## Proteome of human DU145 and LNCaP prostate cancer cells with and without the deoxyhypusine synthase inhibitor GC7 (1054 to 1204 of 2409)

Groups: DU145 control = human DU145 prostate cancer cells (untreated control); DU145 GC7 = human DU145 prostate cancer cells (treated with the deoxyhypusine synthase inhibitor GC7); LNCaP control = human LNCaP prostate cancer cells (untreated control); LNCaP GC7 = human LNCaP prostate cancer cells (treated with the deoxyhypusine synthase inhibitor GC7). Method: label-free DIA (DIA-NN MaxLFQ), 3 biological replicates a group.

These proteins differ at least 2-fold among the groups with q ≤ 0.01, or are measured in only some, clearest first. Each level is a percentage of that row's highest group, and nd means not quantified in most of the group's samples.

symbol,protein name,DU145 control,DU145 GC7,LNCaP control,LNCaP GC7
METTL3,N(6)-adenosine-methyltransferase catalytic subunit METTL3,86,100,39,43
TEX2,Testis-expressed protein 2,35,26,100,92
ABT1,Activator of basal transcription 1,73,100,26,25
RSU1,Ras suppressor protein 1,100,97,43,43
TRIP12,E3 ubiquitin-protein ligase TRIP12,100,99,39,37
CDKN1A,Cyclin-dependent kinase inhibitor 1,19,24,80,100
GPATCH4,G patch domain-containing protein 4,100,96,38,37
PPP3CB/PPP3CA,Serine/threonine-protein phosphatase 2B catalytic subunit beta isoform,37,40,99,100
MRPS18A,Large ribosomal subunit protein mL66,59,19,100,29
NIT2,Omega-amidase NIT2,42,45,94,100
SLC12A6,Solute carrier family 12 member 6,81,100,30,31
SPATA20,Spermatogenesis-associated protein 20,50,22,100,58
NDUFB8,"NADH dehydrogenase [ubiquinone] 1 beta subcomplex subunit 8, mitochondrial",55,29,100,71
TRADD,Tumor necrosis factor receptor type 1-associated DEATH domain protein,100,92,44,36
ATP6AP1,V-type proton ATPase subunit S1,41,42,100,96
NDUFS5,NADH dehydrogenase [ubiquinone] iron-sulfur protein 5,49,32,100,83
AFDN,Afadin,86,100,38,37
SHROOM3,Protein Shroom3,20,26,100,95
RNF149,E3 ubiquitin-protein ligase RNF149,100,96,nd,24
TARS2,"Threonine--tRNA ligase, mitochondrial",81,28,100,66
ITGAE,Integrin alpha-E,nd,26,84,100
RNGTT,mRNA-capping enzyme,89,100,34,37
SAE1,SUMO-activating enzyme subunit 1,91,100,42,45
CAMK2D,Calcium/calmodulin-dependent protein kinase type II subunit delta,95,100,31,44
SLC25A1,"Tricarboxylate transport protein, mitochondrial",42,46,95,100
NDUFA13,NADH dehydrogenase [ubiquinone] 1 alpha subcomplex subunit 13,61,35,96,100
TPD52L2,Tumor protein D54,96,100,45,46
ELAC2,Zinc phosphodiesterase ELAC protein 2,100,89,55,44
FBXL18,F-box/LRR-repeat protein 18,95,100,39,37
ECT2,Protein ECT2,100,49,22,18
WDR13,WD repeat-containing protein 13,32,39,97,100
NDUFS3,"NADH dehydrogenase [ubiquinone] iron-sulfur protein 3, mitochondrial",68,31,100,75
ATP5MG,"ATP synthase F(0) complex subunit g, mitochondrial",50,40,100,91
CROT,Peroxisomal carnitine O-octanoyltransferase,34,27,100,93
GIT2,ARF GTPase-activating protein GIT2,100,98,31,38
PPP4C,Serine/threonine-protein phosphatase 4 catalytic subunit,100,94,44,44
DARS2,"Aspartate--tRNA ligase, mitochondrial",57,40,100,86
PPP1CA,Serine/threonine-protein phosphatase PP1-alpha catalytic subunit,100,98,42,42
FCSK,L-fucose kinase,nd,20,94,100
PURB,Transcriptional regulator protein Pur-beta,40,45,88,100
PRR12,Proline-rich protein 12,28,30,100,89
RNF170,E3 ubiquitin-protein ligase RNF170,90,100,30,27
NDUFB11,"NADH dehydrogenase [ubiquinone] 1 beta subcomplex subunit 11, mitochondrial",43,39,99,100
PPM1B,Protein phosphatase 1B,82,100,38,41
RRP36,Ribosomal RNA processing protein 36 homolog,100,84,19,28
APPL2,DCC-interacting protein 13-beta,19,22,100,95
ACTN2,Alpha-actinin-2,100,91,24,26
UBLCP1,Ubiquitin-like domain-containing CTD phosphatase 1,84,100,41,40
F11R,Junctional adhesion molecule A,88,100,39,43
XPOT,Exportin-T,42,52,99,100
CORO1A,Coronin-1A,93,100,27,21
FUNDC2,FUN14 domain-containing protein 2,34,29,100,94
RELCH,RAB11-binding protein RELCH,35,36,92,100
CMIP,C-Maf-inducing protein,100,53,23,26
ZBTB10,Zinc finger and BTB domain-containing protein 10,38,35,96,100
RDH11,Retinol dehydrogenase 11,39,41,94,100
MORF4L2,Mortality factor 4-like protein 2,40,34,100,85
TYMS,Thymidylate synthase,100,69,34,36
HARS2,"Histidine--tRNA ligase, mitochondrial",54,38,100,94
GNL2,Nucleolar GTP-binding protein 2,44,40,100,89
CPTP,Ceramide-1-phosphate transfer protein,21,20,100,88
SRD5A3,Polyprenal reductase,22,32,71,100
SGK3,Serine/threonine-protein kinase Sgk3,52,26,100,94
RHEB,GTP-binding protein Rheb,100,94,42,45
PTGFRN,Prostaglandin F2 receptor negative regulator,34,41,96,100
RTN4,Reticulon-4,83,100,35,38
FASN,Fatty acid synthase,41,37,100,91
AACS,Acetoacetyl-CoA synthetase,44,44,100,99
CRELD1,Protein disulfide isomerase CRELD1,19,19,88,100
MBIP,MAP3K12-binding inhibitory protein 1,100,66,34,30
UAP1,UDP-N-acetylhexosamine pyrophosphorylase,85,100,44,38
CHAC2,Glutathione-specific gamma-glutamylcyclotransferase 2,100,68,35,25
RAB3B,Ras-related protein Rab-3B,88,100,31,34
ALG6,"Dolichyl pyrophosphate Man9GlcNAc2 alpha-1,3-glucosyltransferase",36,37,93,100
PDIA6,Protein disulfide-isomerase A6,95,100,44,43
NAA20,N-alpha-acetyltransferase 20,100,98,38,36
DHPS,Deoxyhypusine synthase,42,47,71,100
FADS2,Acyl-CoA 6-desaturase,69,37,100,82
RIPK1,Receptor-interacting serine/threonine-protein kinase 1,93,100,40,41
SUPT16H,FACT complex subunit SPT16,89,100,42,38
SMAD4,Mothers against decapentaplegic homolog 4,33,26,94,100
FANCG,Fanconi anemia group G protein,100,80,36,27
PCYT2,Ethanolamine-phosphate cytidylyltransferase,43,42,94,100
SLC25A17,Peroxisomal membrane protein PMP34,33,36,87,100
ATP6V1C1,V-type proton ATPase subunit C 1,100,81,43,43
SLC25A25,Mitochondrial adenyl nucleotide antiporter SLC25A25,26,nd,78,100
PIP4K2A,Phosphatidylinositol 5-phosphate 4-kinase type-2 alpha,98,100,36,32
BRD1,Bromodomain-containing protein 1,41,37,100,94
HK2,Hexokinase-2,36,45,87,100
ZNFX1,NFX1-type zinc finger-containing protein 1,100,80,41,35
NDUFA8,NADH dehydrogenase [ubiquinone] 1 alpha subcomplex subunit 8,46,37,100,95
POLDIP2,Polymerase delta-interacting protein 2,54,41,99,100
GGA2,ADP-ribosylation factor-binding protein GGA2,45,28,100,99
RIDA,2-iminobutanoate/2-iminopropanoate deaminase,93,100,35,35
P4HTM,Transmembrane prolyl 4-hydroxylase,23,nd,100,93
ACTBL2,Beta-actin-like protein 2,100,88,38,39
TFRC,Transferrin receptor protein 1,100,97,48,42
PIK3CB,"Phosphatidylinositol 4,5-bisphosphate 3-kinase catalytic subunit beta isoform",36,32,100,97
ITPK1,Inositol-tetrakisphosphate 1-kinase,43,38,100,97
RING1,E3 ubiquitin-protein ligase RING1,96,100,34,42
GRPEL2,"GrpE protein homolog 2, mitochondrial",32,39,100,63
NT5DC3,5'-nucleotidase domain-containing protein 3,48,37,100,93
RICTOR,Rapamycin-insensitive companion of mTOR,89,100,32,34
ALDH3A2,Aldehyde dehydrogenase family 3 member A2,34,38,80,100
SLC35A4,SLC35A4 upstream open reading frame protein,55,34,100,94
LRCH3,DISP complex protein LRCH3,100,89,34,36
ADK,Adenosine kinase,89,100,46,48
DHRS1,Dehydrogenase/reductase SDR family member 1,31,43,90,100
SOWAHC,Ankyrin repeat domain-containing protein SOWAHC,97,100,35,37
ABHD14B,Putative protein-lysine deacylase ABHD14B,90,100,43,44
MYG1,MYG1 exonuclease,45,43,93,100
TTC39B,Tetratricopeptide repeat protein 39B,33,36,87,100
CAMK2B/CAMK2G/CAMK2D,Calcium/calmodulin-dependent protein kinase type II subunit beta,99,100,37,43
MEMO1,Protein MEMO1,100,96,44,48
DDX52,Probable ATP-dependent RNA helicase DDX52,88,100,44,44
TANGO6,Transport and Golgi organization protein 6 homolog,100,91,41,38
TYW3,tRNA wybutosine-synthesizing protein 3 homolog,36,24,91,100
ACAD10,Acyl-CoA dehydrogenase family member 10,31,nd,100,55
TATDN1,Deoxyribonuclease TATDN1,86,100,41,42
RPUSD3,Mitochondrial mRNA pseudouridine synthase RPUSD3,44,24,100,70
ATP5PO,"ATP synthase peripheral stalk subunit OSCP, mitochondrial",49,41,100,91
FANCA,Fanconi anemia group A protein,100,89,17,17
CRTAP,Cartilage-associated protein,100,85,41,39
DNAJB14,DnaJ homolog subfamily B member 14,100,91,36,31
TIMMDC1,"Complex I assembly factor TIMMDC1, mitochondrial",38,32,85,100
LRWD1,Leucine-rich repeat and WD repeat-containing protein 1,89,100,37,35
GNB1,Guanine nucleotide-binding protein G(I)/G(S)/G(T) subunit beta-1,96,100,40,40
UBE2S,Ubiquitin-conjugating enzyme E2 S,71,30,97,100
HAX1,HCLS1-associated protein X-1,39,50,90,100
IDH3A,"Isocitrate dehydrogenase [NAD] subunit alpha, mitochondrial",68,29,100,89
NIPA1,Magnesium transporter NIPA1,87,100,38,44
CYB5B,Cytochrome b5 type B,90,100,42,43
IBA57,"Iron-sulfur cluster assembly factor IBA57, mitochondrial",34,20,100,97
NDUFA11,NADH dehydrogenase [ubiquinone] 1 alpha subcomplex subunit 11,39,35,86,100
MAN2B1,Lysosomal alpha-mannosidase,34,34,94,100
MRPS27,Small ribosomal subunit protein mS27,69,21,100,56
INF2,Inverted formin-2,94,100,42,42
LAMTOR1,Ragulator complex protein LAMTOR1,34,36,89,100
RBFOX2,RNA binding protein fox-1 homolog 2,81,100,36,37
MORC2,ATPase MORC2,40,41,100,98
TNFRSF10B,Tumor necrosis factor receptor superfamily member 10B,77,100,36,49
PTPN2,Tyrosine-protein phosphatase non-receptor type 2,100,100,30,34
SH3GLB2,Endophilin-B2,45,45,92,100
CGGBP1,CGG triplet repeat-binding protein 1,100,94,41,43
LPIN1,Phosphatidate phosphatase LPIN1,95,100,32,28
SLIRP,"SRA stem-loop-interacting RNA-binding protein, mitochondrial",100,38,75,36
OGFOD3,2-oxoglutarate and iron-dependent oxygenase domain-containing protein 3,24,49,100,89
YJU2,Splicing factor YJU2,91,100,33,31
GNAI1,Guanine nucleotide-binding protein G(i) subunit alpha-1,48,33,100,84
CHCHD4,Mitochondrial intermembrane space import and assembly protein 40,30,62,100,94
VARS2,"Valine--tRNA ligase, mitochondrial",76,28,100,48